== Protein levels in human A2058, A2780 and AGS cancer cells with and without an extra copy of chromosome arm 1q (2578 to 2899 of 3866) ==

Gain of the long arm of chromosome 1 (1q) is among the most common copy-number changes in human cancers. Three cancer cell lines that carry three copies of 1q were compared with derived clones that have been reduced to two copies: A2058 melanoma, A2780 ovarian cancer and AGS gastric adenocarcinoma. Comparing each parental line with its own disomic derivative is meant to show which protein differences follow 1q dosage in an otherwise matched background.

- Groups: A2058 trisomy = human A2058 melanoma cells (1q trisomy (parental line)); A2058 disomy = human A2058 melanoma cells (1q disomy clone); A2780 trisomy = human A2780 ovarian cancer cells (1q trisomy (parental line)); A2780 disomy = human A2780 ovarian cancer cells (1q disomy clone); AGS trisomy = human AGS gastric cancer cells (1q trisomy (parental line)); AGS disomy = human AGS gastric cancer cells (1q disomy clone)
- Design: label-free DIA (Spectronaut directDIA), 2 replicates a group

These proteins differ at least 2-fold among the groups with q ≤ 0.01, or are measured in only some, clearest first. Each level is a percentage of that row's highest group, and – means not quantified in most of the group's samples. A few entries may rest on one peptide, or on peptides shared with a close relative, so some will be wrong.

gene	protein name	A2058 trisomy	A2058 disomy	A2780 trisomy	A2780 disomy	AGS trisomy	AGS disomy
ZNF318	Zinc finger protein 318	65	52	100	92	42	43
MAVS	Mitochondrial antiviral-signaling protein	53	57	42	44	100	99
ASAH1	Acid ceramidase	96	41	72	45	100	97
SCRN3	Secernin-3	100	97	49	63	34	21
MB21D2	Nucleotidyltransferase MB21D2	28	21	21	–	100	56
DHX30	ATP-dependent RNA helicase DHX30	92	88	100	96	54	49
GSE1	Genetic suppressor element 1	44	38	66	80	100	81
ALKBH2	DNA oxidative demethylase ALKBH2	46	34	100	61	37	32
BOLA1	BolA-like protein 1	100	59	63	55	43	35
TRIP12	E3 ubiquitin-protein ligase TRIP12	59	74	41	34	94	100
MTCH1	Mitochondrial carrier homolog 1	82	100	41	38	44	62
DYNC1H1	Cytoplasmic dynein 1 heavy chain 1	74	78	49	50	98	100
ANAPC15	Anaphase-promoting complex subunit 15	51	38	97	100	49	58
CDC42BPB	Serine/threonine-protein kinase MRCK beta	45	40	58	64	100	92
MCM4	DNA replication licensing factor MCM4	59	49	100	87	45	44
PLOD1	Procollagen-lysine,2-oxoglutarate 5-dioxygenase 1	86	100	67	72	45	57
BORCS5	BLOC-1-related complex subunit 5	53	45	91	100	49	39
OXA1L	Mitochondrial inner membrane protein OXA1L	67	53	100	82	57	43
LPIN3	Phosphatidate phosphatase LPIN3	31	36	50	52	100	96
WIPI2	WD repeat domain phosphoinositide-interacting protein 2	65	73	32	45	89	100
RIPK2	Receptor-interacting serine/threonine-protein kinase 2	96	100	33	76	74	78
TMEM237	Transmembrane protein 237	60	65	100	86	33	33
NFAT5	Nuclear factor of activated T-cells 5	50	60	73	100	33	74
CLCN7	H(+)/Cl(-) exchange transporter 7	100	82	66	86	43	45
RIMOC1	RAB7A-interacting MON1-CCZ1 complex subunit 1	83	48	90	100	55	46
MMTAG2	Multiple myeloma tumor-associated protein 2	61	39	100	69	77	55
NT5C3A	Cytosolic 5'-nucleotidase 3A	99	100	53	52	45	51
TLE4	Transducin-like enhancer protein 4	56	42	100	47	62	52
NMNAT1	Nicotinamide/nicotinic acid mononucleotide adenylyltransferase 1	55	100	40	60	34	53
BRI3	Membrane protein BRI3	56	100	43	70	28	37
RNASEL	2-5A-dependent ribonuclease	25	34	37	34	100	60
KCTD3	BTB/POZ domain-containing protein KCTD3	100	65	91	60	61	39
STXBP3	Syntaxin-binding protein 3	55	61	45	56	100	97
NR6A1	Nuclear receptor subfamily 6 group A member 1	–	24	85	99	–	100
ZFP36L1	mRNA decay activator protein ZFP36L1	32	44	40	40	100	92
DOP1B	Protein DOP1B	45	43	50	32	100	92
TMEM106B	Transmembrane protein 106B	74	100	47	42	46	42
SLC2A13	Proton myo-inositol cotransporter	100	64	39	33	23	–
ZC4H2	Zinc finger C4H2 domain-containing protein	22	–	100	71	–	–
TENT2	Poly(A) RNA polymerase GLD2	27	34	41	100	37	38
AGFG2	Arf-GAP domain and FG repeat-containing protein 2	98	100	41	81	49	98
NDUFAF7	Protein arginine methyltransferase NDUFAF7, mitochondrial	53	53	91	100	45	54
VBP1	Prefoldin subunit 3	59	47	100	88	62	52
NUDT1	Oxidized purine nucleoside triphosphate hydrolase	100	99	84	77	47	53
MYH10	Myosin-10	64	50	48	50	100	96
ORMDL3	ORM1-like protein 3	44	36	29	29	67	100
ZFAND1	AN1-type zinc finger protein 1	70	100	49	57	37	40
MSRB3	Methionine-R-sulfoxide reductase B3	27	21	100	70	–	–
FSTL1	Follistatin-related protein 1	33	100	96	99	50	–
ORC6	Origin recognition complex subunit 6	40	45	99	100	46	53
TADA1	Transcriptional adapter 1	48	37	100	55	36	29
SLC29A1	Equilibrative nucleoside transporter 1	58	63	100	94	43	35
RAB3IP	Rab-3A-interacting protein	47	31	32	53	97	100
HARS2	Histidine--tRNA ligase, mitochondrial	89	100	50	44	70	66
TMEM175	Endosomal/lysosomal proton channel TMEM175	100	87	28	37	26	39
GRPEL2	GrpE protein homolog 2, mitochondrial	100	86	91	75	36	47
APOO	MICOS complex subunit MIC26	100	86	69	70	40	38
STARD4	StAR-related lipid transfer protein 4	21	–	75	100	–	21
SLAIN2	SLAIN motif-containing protein 2	48	52	100	72	45	46
EIF1	Eukaryotic translation initiation factor 1	60	94	41	51	98	100
USP38	Ubiquitin carboxyl-terminal hydrolase 38	38	33	53	46	89	100
MSRA	Mitochondrial peptide methionine sulfoxide reductase	100	82	49	42	45	66
RHOG	Rho-related GTP-binding protein RhoG	86	100	45	40	61	73
DCAF15	DDB1- and CUL4-associated factor 15	49	33	100	76	51	45
PPIL3	Peptidyl-prolyl cis-trans isomerase-like 3	75	100	64	56	47	44
DPM1	Dolichol-phosphate mannosyltransferase subunit 1	79	100	81	61	31	31
DARS2	Aspartate--tRNA ligase, mitochondrial	100	79	77	48	74	50
CERS1	Ceramide synthase 1	25	48	100	73	–	–
PAAT	ATPase PAAT	67	73	93	100	40	46
PICK1	PRKCA-binding protein	45	39	31	49	100	72
MYO1C	Unconventional myosin-Ic	85	100	49	54	88	80
ANAPC5	Anaphase-promoting complex subunit 5	51	43	91	100	54	51
MANEAL	Glycoprotein endo-alpha-1,2-mannosidase-like protein	38	34	40	100	32	28
PRKCD	Protein kinase C delta type	94	100	43	47	86	92
SGK3	Serine/threonine-protein kinase Sgk3	100	34	35	58	28	26
PITPNA	Phosphatidylinositol transfer protein alpha isoform	100	84	43	47	76	75
NUDCD1	NudC domain-containing protein 1	77	100	55	67	44	54
RAD1	Cell cycle checkpoint protein RAD1	100	94	61	40	64	61
SMAD4	Mothers against decapentaplegic homolog 4	100	95	81	83	42	46
GCC2	GRIP and coiled-coil domain-containing protein 2	46	54	45	57	100	91
SIRT6	NAD-dependent protein deacylase sirtuin-6	91	100	45	42	59	51
SPDYE4	Speedy protein E4	57	33	88	100	35	29
NCALD	Neurocalcin-delta	100	25	–	–	66	–
BRIP1	Fanconi anemia group J protein	48	53	100	72	41	33
RSBN1L	Lysine-specific demethylase RSBN1L	52	37	100	84	54	45
SCO1	Protein SCO1 homolog, mitochondrial	100	96	71	69	44	51
APOBEC3C	DNA dC->dU-editing enzyme APOBEC-3C	41	100	36	47	53	63
TMCO1	Calcium load-activated calcium channel	39	67	40	23	71	100
SEC31A	Protein transport protein Sec31A	70	82	51	49	82	100
UBTF	Nucleolar transcription factor 1	79	93	100	99	56	47
KANK1	KN motif and ankyrin repeat domain-containing protein 1	100	48	39	37	52	53
ABL2	Tyrosine-protein kinase ABL2	100	61	79	44	75	61
ESF1	ESF1 homolog	52	49	93	100	59	55
PEX5	Peroxisomal targeting signal 1 receptor	49	44	89	100	51	43
RALGAPA1	Ral GTPase-activating protein subunit alpha-1	58	44	69	62	100	97
SRGAP2	SLIT-ROBO Rho GTPase-activating protein 2	100	52	68	45	77	60
KLC3	Kinesin light chain 3	70	66	19	30	89	100
SEMA4C	Semaphorin-4C	42	100	41	29	20	27
DIAPH2	Protein diaphanous homolog 2	100	66	37	36	70	60
GATAD2B	Transcriptional repressor p66-beta	88	52	100	51	70	44
GOLGA5	Golgin subfamily A member 5	47	63	48	56	98	100
MTARC1/MTARC2	Mitochondrial amidoxime-reducing component 1	27	30	–	–	100	75
METTL26	Methyltransferase-like 26	100	88	43	53	80	72
LRRC41	Leucine-rich repeat-containing protein 41	67	59	100	90	55	46
APP	Amyloid-beta precursor protein	48	68	47	50	78	100
UROD	Uroporphyrinogen decarboxylase	74	100	43	48	56	64
SELENOH	Selenoprotein H	93	100	61	51	62	47
PNPLA2	Patatin-like phospholipase domain-containing protein 2	40	89	86	100	40	52
CARS1	Cysteine--tRNA ligase, cytoplasmic	76	100	48	47	69	70
HDAC7	Histone deacetylase 7	42	69	68	84	100	94
DENND1A	DENN domain-containing protein 1A	63	61	97	100	84	28
ALDH3A2	Aldehyde dehydrogenase family 3 member A2	31	37	59	47	100	67
HGSNAT	Heparan-alpha-glucosaminide N-acetyltransferase	37	33	64	50	100	72
RXRB	Retinoic acid receptor RXR-beta	95	100	63	52	49	35
CS	Citrate synthase, mitochondrial	71	65	50	49	92	100
KIF13A	Kinesin-like protein KIF13A	97	100	26	35	72	57
SMAP2	Stromal membrane-associated protein 2	93	81	96	100	40	57
ZNF689	Zinc finger protein 689	30	32	83	100	91	77
NDE1	Nuclear distribution protein nudE homolog 1	100	73	54	46	71	86
KDSR	3-ketodihydrosphingosine reductase	54	100	31	32	33	39
RAD18	E3 ubiquitin-protein ligase RAD18	62	64	100	92	41	41
MTF2	Metal-response element-binding transcription factor 2	22	50	100	87	41	26
EEF1A2	Elongation factor 1-alpha 2	32	100	44	62	50	66
DIP2B	Disco-interacting protein 2 homolog B	100	62	49	56	47	60
ADD1	Alpha-adducin	73	46	67	74	100	97
HNRNPUL1	Heterogeneous nuclear ribonucleoprotein U-like protein 1	52	56	57	50	99	100
PDCD6IP	Programmed cell death 6-interacting protein	47	63	72	77	100	100
NDUFAF4	NADH dehydrogenase [ubiquinone] 1 alpha subcomplex assembly factor 4	76	78	100	90	53	48
IFT81	Intraflagellar transport protein 81 homolog	50	31	99	100	43	45
CARM1	Histone-arginine methyltransferase CARM1	55	48	92	100	81	80
NDUFA7	NADH dehydrogenase [ubiquinone] 1 alpha subcomplex subunit 7	44	40	88	100	69	64
HIRIP3	HIRA-interacting protein 3	100	84	55	40	68	73
AGTRAP	Type-1 angiotensin II receptor-associated protein	33	100	25	40	34	39
ERGIC2	Endoplasmic reticulum-Golgi intermediate compartment protein 2	72	100	52	43	76	84
ATP8B2	Phospholipid-transporting ATPase ID	23	–	100	45	–	–
PREP	Prolyl endopeptidase	100	70	47	58	73	62
TRMT13	tRNA:m(4)X modification enzyme TRM13 homolog	76	100	52	54	36	29
APPL2	DCC-interacting protein 13-beta	100	89	44	41	62	38
KPNA4	Importin subunit alpha-3	61	98	44	53	77	100
CNOT8	CCR4-NOT transcription complex subunit 8	36	32	72	82	100	78
GUK1	Guanylate kinase	82	68	46	50	100	82
TMEM230	Transmembrane protein 230	65	100	40	31	58	52
TMOD2	Tropomodulin-2	100	53	46	33	57	48
TPM3	Tropomyosin alpha-3 chain	50	48	29	27	100	78
TBC1D5	TBC1 domain family member 5	55	63	100	78	46	51
RIOK2	Serine/threonine-protein kinase RIO2	55	61	91	100	47	49
NMT2	Glycylpeptide N-tetradecanoyltransferase 2	34	36	63	46	80	100
MOSPD2	Motile sperm domain-containing protein 2	100	93	39	31	85	88
CHRAC1	Chromatin accessibility complex protein 1	85	100	72	70	44	46
SLC27A1	Long-chain fatty acid transport protein 1	95	100	37	25	37	50
CNDP2	Cytosolic non-specific dipeptidase	100	88	74	89	50	50
APMAP	Adipocyte plasma membrane-associated protein	48	69	37	28	73	100
PALM3	Paralemmin-3	68	100	53	48	26	68
NDST1	Bifunctional heparan sulfate N-deacetylase/N-sulfotransferase 1	79	100	19	49	46	47
MCM3	DNA replication licensing factor MCM3	66	54	98	100	49	47
NDUFA12	NADH dehydrogenase [ubiquinone] 1 alpha subcomplex subunit 12	45	53	93	100	70	75
CAMK2D	Calcium/calmodulin-dependent protein kinase type II subunit delta	87	81	52	49	100	100
RBM12B	RNA-binding protein 12B	98	91	100	95	50	46
ELP6	Elongator complex protein 6	86	84	100	99	50	40
TUBB4A	Tubulin beta-4A chain	100	79	43	53	99	94
CPT2	Carnitine O-palmitoyltransferase 2, mitochondrial	62	51	86	100	48	52
RNF146	E3 ubiquitin-protein ligase RNF146	53	40	48	47	100	77
SHB	SH2 domain-containing adapter protein B	30	100	–	–	55	69
MYORG	Myogenesis-regulating glycosidase	28	–	27	24	93	100
RETSAT	All-trans-retinol 13,14-reductase	70	89	31	31	82	100
CHEK1	Serine/threonine-protein kinase Chk1	52	45	100	72	79	71
PTBP2	Polypyrimidine tract-binding protein 2	48	26	100	100	48	56
ARHGAP5	Rho GTPase-activating protein 5	92	61	48	49	79	100
ATP5F1D	ATP synthase F(1) complex subunit delta, mitochondrial	72	53	90	100	50	46
CEP250	Centrosome-associated protein CEP250	37	34	100	92	39	38
HAUS2	HAUS augmin-like complex subunit 2	65	64	91	100	39	40
LGR5	Leucine-rich repeat-containing G-protein coupled receptor 5	–	–	–	–	100	29
TMEM165	Putative divalent cation/proton antiporter TMEM165	61	73	49	46	98	100
TRIM28	Transcription intermediary factor 1-beta	53	48	73	74	100	98
SLC4A7	Sodium bicarbonate cotransporter 3	76	86	100	78	41	47
OFD1	Centriole and centriolar satellite protein OFD1	35	48	76	66	87	100
KDF1	Keratinocyte differentiation factor 1	–	–	–	25	100	83
WDR76	WD repeat-containing protein 76	72	63	100	82	52	41
POLR1H	DNA-directed RNA polymerase I subunit RPA12	70	100	20	32	39	28
CLASP2	CLIP-associating protein 2	56	49	97	100	82	85
PSAT1	Phosphoserine aminotransferase	64	42	100	83	47	42
HAUS6	HAUS augmin-like complex subunit 6	83	72	96	100	45	44
PGGHG	Protein-glucosylgalactosylhydroxylysine glucosidase	33	43	56	89	100	85
TAF6L	TAF6-like RNA polymerase II p300/CBP-associated factor-associated factor 65 kDa subunit 6L	51	44	100	77	49	37
MAT2B	Methionine adenosyltransferase 2 subunit beta	79	85	100	91	51	41
MRPL10	Large ribosomal subunit protein uL10m	49	52	93	100	57	56
CEP95	Centrosomal protein of 95 kDa	51	28	100	62	45	29
SNX8	Sorting nexin-8	100	82	40	50	43	47
CYTH1	Cytohesin-1	100	84	20	25	63	66
SETD3	Actin-histidine N-methyltransferase	53	50	59	71	98	100
RIC8A	Chaperone Ric-8A	61	66	45	45	91	100
C1orf167	Uncharacterized protein C1orf167	54	31	100	78	44	36
OGFR	Opioid growth factor receptor	40	40	41	45	100	100
PPIF	Peptidyl-prolyl cis-trans isomerase F, mitochondrial	90	100	40	43	41	56
DOLK	Dolichol kinase	46	32	100	76	42	40
RABL3	Rab-like protein 3	64	46	98	100	96	94
FEN1	Flap endonuclease 1	100	83	76	59	42	47
SLC49A4	Solute carrier family 49 member 4	100	74	34	53	96	66
TCF3	Transcription factor E2-alpha	20	37	100	60	58	35
DICER1	Endoribonuclease Dicer	69	47	100	100	67	54
AGPAT1	1-acyl-sn-glycerol-3-phosphate acyltransferase alpha	100	91	84	65	27	37
GBE1	1,4-alpha-glucan-branching enzyme	62	100	38	44	45	48
ZNF574	Zinc finger protein 574	35	42	65	51	97	100
CLPTM1L	Lipid scramblase CLPTM1L	80	100	53	36	32	38
CASP8	Caspase-8	62	100	48	68	64	64
NSD2	Histone-lysine N-methyltransferase NSD2	73	59	100	83	44	36
MTA3	Metastasis-associated protein MTA3	47	42	100	75	68	68
CLSTN1	Calsyntenin-1	42	48	43	34	80	100
PTPN12	Tyrosine-protein phosphatase non-receptor type 12	53	76	43	49	100	99
FAF1	FAS-associated factor 1	100	88	78	78	47	56
RAB24	Ras-related protein Rab-24	85	100	60	53	32	62
ALDH1B1	Aldehyde dehydrogenase X, mitochondrial	63	42	61	73	78	100
ELAC1	Zinc phosphodiesterase ELAC protein 1	52	40	74	100	–	20
CUEDC2	CUE domain-containing protein 2	70	47	100	84	45	40
TBC1D22A	TBC1 domain family member 22A	71	95	33	38	100	96
ACBD6	Acyl-CoA-binding domain-containing protein 6	56	38	86	79	100	77
PHKB	Phosphorylase b kinase regulatory subunit beta	100	85	97	94	41	48
EPHA7	Ephrin type-A receptor 7	41	100	63	54	89	98
MPV17L2	Mpv17-like protein 2	67	81	78	100	38	52
RPS6KC1	Ribosomal protein S6 kinase delta-1	100	65	42	32	39	41
BOLA2	BolA-like protein 2	65	84	50	65	97	100
AKAP12	A-kinase anchor protein 12	84	100	38	31	31	45
NCBP2AS2	Protein NCBP2AS2	66	100	92	86	38	38
ZC3HC1	Zinc finger C3HC-type protein 1	85	83	86	100	49	47
PIK3R1	Phosphatidylinositol 3-kinase regulatory subunit alpha	88	82	43	48	100	93
IFT25	Intraflagellar transport protein 25 homolog	54	48	37	52	100	76
FANCG	Fanconi anemia group G protein	59	48	100	75	41	25
FSAF1	40S small subunit processome assembly factor 1	37	28	100	69	61	36
SDHAF4	Succinate dehydrogenase assembly factor 4, mitochondrial	29	22	61	100	35	27
CHMP4C	Charged multivesicular body protein 4c	–	–	44	41	90	100
SMC5	Structural maintenance of chromosomes protein 5	51	47	99	100	82	76
CRIP2	Cysteine-rich protein 2	91	100	45	54	75	94
UNK	RING finger protein unkempt homolog	100	72	49	57	38	38
EPS8L3	Epidermal growth factor receptor kinase substrate 8-like protein 3	22	24	54	55	100	59
AKAP11	A-kinase anchor protein 11	60	100	43	66	33	27
ETFDH	Electron transfer flavoprotein-ubiquinone oxidoreductase, mitochondrial	100	77	66	56	47	45
TBCEL	Tubulin-specific chaperone cofactor E-like protein	51	64	71	100	–	32
MAGEA10	Melanoma-associated antigen 10	32	100	–	–	–	–
ANKRD28	Serine/threonine-protein phosphatase 6 regulatory ankyrin repeat subunit A	100	73	43	56	53	54
POLRMT	DNA-directed RNA polymerase, mitochondrial	46	71	100	95	64	65
TMEM231	Transmembrane protein 231	24	37	100	62	–	–
ZNRD2	Protein ZNRD2	74	100	51	43	50	49
AGPS	Alkyldihydroxyacetonephosphate synthase, peroxisomal	84	84	48	59	100	100
PIK3CA	Phosphatidylinositol 4,5-bisphosphate 3-kinase catalytic subunit alpha isoform	71	100	51	85	21	29
ACSS3	Acyl-CoA synthetase short-chain family member 3, mitochondrial	87	100	90	22	48	–
CPA4	Carboxypeptidase A4	–	100	–	–	29	57
NAA30	N-alpha-acetyltransferase 30	49	49	49	55	93	100
RAB4A	Ras-related protein Rab-4A	78	42	100	76	81	55
RFXAP	Regulatory factor X-associated protein	92	100	78	91	40	35
SH3GLB2	Endophilin-B2	46	44	64	96	100	91
DCP1A	mRNA-decapping enzyme 1A	48	50	40	42	100	69
NVL	Nuclear valosin-containing protein-like	61	47	100	78	99	69
RAP2C	Ras-related protein Rap-2c	59	76	100	89	34	52
IVNS1ABP	Influenza virus NS1A-binding protein	100	85	86	74	65	40
DNAJB6	DnaJ homolog subfamily B member 6	100	89	46	51	67	87
BMP2K	BMP-2-inducible protein kinase	47	95	32	27	98	100
SMYD3	Histone-lysine N-methyltransferase SMYD3	86	45	93	57	100	100
FAM20B	Glycosaminoglycan xylosylkinase	92	66	100	72	58	42
NECTIN3	Nectin-3	83	100	24	–	–	–
CMC4	Cx9C motif-containing protein 4	64	100	25	50	27	32
CDC73	Parafibromin	57	50	100	64	59	42
MITD1	MIT domain-containing protein 1	60	31	72	100	73	75
EXOC1	Exocyst complex component 1	77	80	48	54	100	92
CCDC59	Thyroid transcription factor 1-associated protein 26	40	38	100	98	42	43
MEX3D	RNA-binding protein MEX3D	52	35	100	74	71	63
LPCAT3	Lysophospholipid acyltransferase 5	32	33	100	79	87	89
GFPT2	Glutamine--fructose-6-phosphate aminotransferase [isomerizing] 2	49	85	41	49	100	84
MEF2C	Myocyte-specific enhancer factor 2C	56	32	45	100	–	–
GON4L	GON-4-like protein	65	37	100	55	72	46
USP36	Ubiquitin carboxyl-terminal hydrolase 36	100	97	73	78	45	49
DIAPH3	Protein diaphanous homolog 3	49	58	41	44	87	100
SEL1L	Protein sel-1 homolog 1	52	100	42	35	86	85
LIG3	DNA ligase 3	72	54	100	76	48	56
NFXL1	NF-X1-type zinc finger protein NFXL1	36	64	83	100	31	47
HPF1	Histone PARylation factor 1	62	50	96	100	47	58
POLR3G	DNA-directed RNA polymerase III subunit RPC7	82	51	100	83	36	25
ZBTB7B	Zinc finger and BTB domain-containing protein 7B	47	27	36	21	100	93
UXS1	UDP-glucuronic acid decarboxylase 1	54	100	47	40	64	75
CEMIP2	Cell surface hyaluronidase CEMIP2	68	65	62	45	87	100
PNPLA7	Patatin-like phospholipase domain-containing protein 7	55	31	90	100	54	32
TIPRL	TIP41-like protein	100	74	60	48	92	66
CCDC50	Coiled-coil domain-containing protein 50	100	88	41	62	52	76
DUSP9	Dual specificity protein phosphatase 9	28	–	100	–	–	–
PNISR	Arginine/serine-rich protein PNISR	68	51	100	75	49	50
PRR11	Proline-rich protein 11	62	100	64	42	24	27
PAK4	Serine/threonine-protein kinase PAK 4	60	64	47	56	98	100
DCUN1D5	DCN1-like protein 5	53	48	89	100	49	53
KBTBD4	Kelch repeat and BTB domain-containing protein 4	42	37	96	100	36	33
CSGALNACT2	Chondroitin sulfate N-acetylgalactosaminyltransferase 2	60	100	57	53	42	32
ARPC3	Actin-related protein 2/3 complex subunit 3	76	89	44	54	98	100
ZNF706	Zinc finger protein 706	68	100	24	33	55	55
MFSD1	Lysosomal dipeptide transporter MFSD1	83	100	42	36	40	40
ZCCHC9	Zinc finger CCHC domain-containing protein 9	75	54	100	98	40	41
TRMT61A	tRNA (adenine(58)-N(1))-methyltransferase catalytic subunit TRMT61A	60	69	38	44	91	100
SLC16A3	Monocarboxylate transporter 4	42	89	78	43	79	100
COQ8B	Atypical kinase COQ8B, mitochondrial	57	45	100	87	94	93
SNX27	Sorting nexin-27	72	47	100	71	79	50
PRUNE1	Exopolyphosphatase PRUNE1	100	60	96	59	70	44
CDC42SE1	CDC42 small effector protein 1	89	77	34	41	100	76
RNF213	E3 ubiquitin-protein ligase RNF213	79	100	57	66	61	47
TRIP4	Activating signal cointegrator 1	60	66	45	55	86	100
AGTPBP1	Cytosolic carboxypeptidase 1	43	34	86	100	89	96
POLR3F	DNA-directed RNA polymerase III subunit RPC6	63	45	100	89	76	74
ATPAF2	ATP synthase mitochondrial F1 complex assembly factor 2	100	92	61	75	47	46
HPS4	BLOC-3 complex member HPS4	100	56	57	61	43	33
AGL	Glycogen debranching enzyme	52	50	73	82	91	100
DYNLT2B	Dynein light chain Tctex-type protein 2B	22	–	92	100	–	–
INPPL1	Phosphatidylinositol 3,4,5-trisphosphate 5-phosphatase 2	60	47	75	100	63	56
SMIM11	Small integral membrane protein 11	94	100	89	64	33	45
SHISAL2B	Protein shisa-like-2B	–	–	100	23	–	–
UNC119	Protein unc-119 homolog A	73	28	65	100	66	54
NAT1	Arylamine N-acetyltransferase 1	54	55	37	34	98	100
ZMYM4	Zinc finger MYM-type protein 4	51	48	100	91	67	62
ZC2HC1A	Zinc finger C2HC domain-containing protein 1A	65	100	54	70	32	33
ATAT1	Alpha-tubulin N-acetyltransferase 1	91	94	100	84	99	37
MYEF2	Myelin expression factor 2	66	35	82	100	–	–
SV2A	Synaptic vesicle glycoprotein 2A	100	60	35	54	–	–
GON7	EKC/KEOPS complex subunit GON7	100	87	85	69	50	48
ARL3	ADP-ribosylation factor-like protein 3	63	63	100	90	48	51
ISOC2	Isochorismatase domain-containing protein 2	47	40	52	58	100	71
PLPP3	Phospholipid phosphatase 3	74	56	100	–	22	23
GALE	UDP-glucose 4-epimerase	92	100	45	63	88	68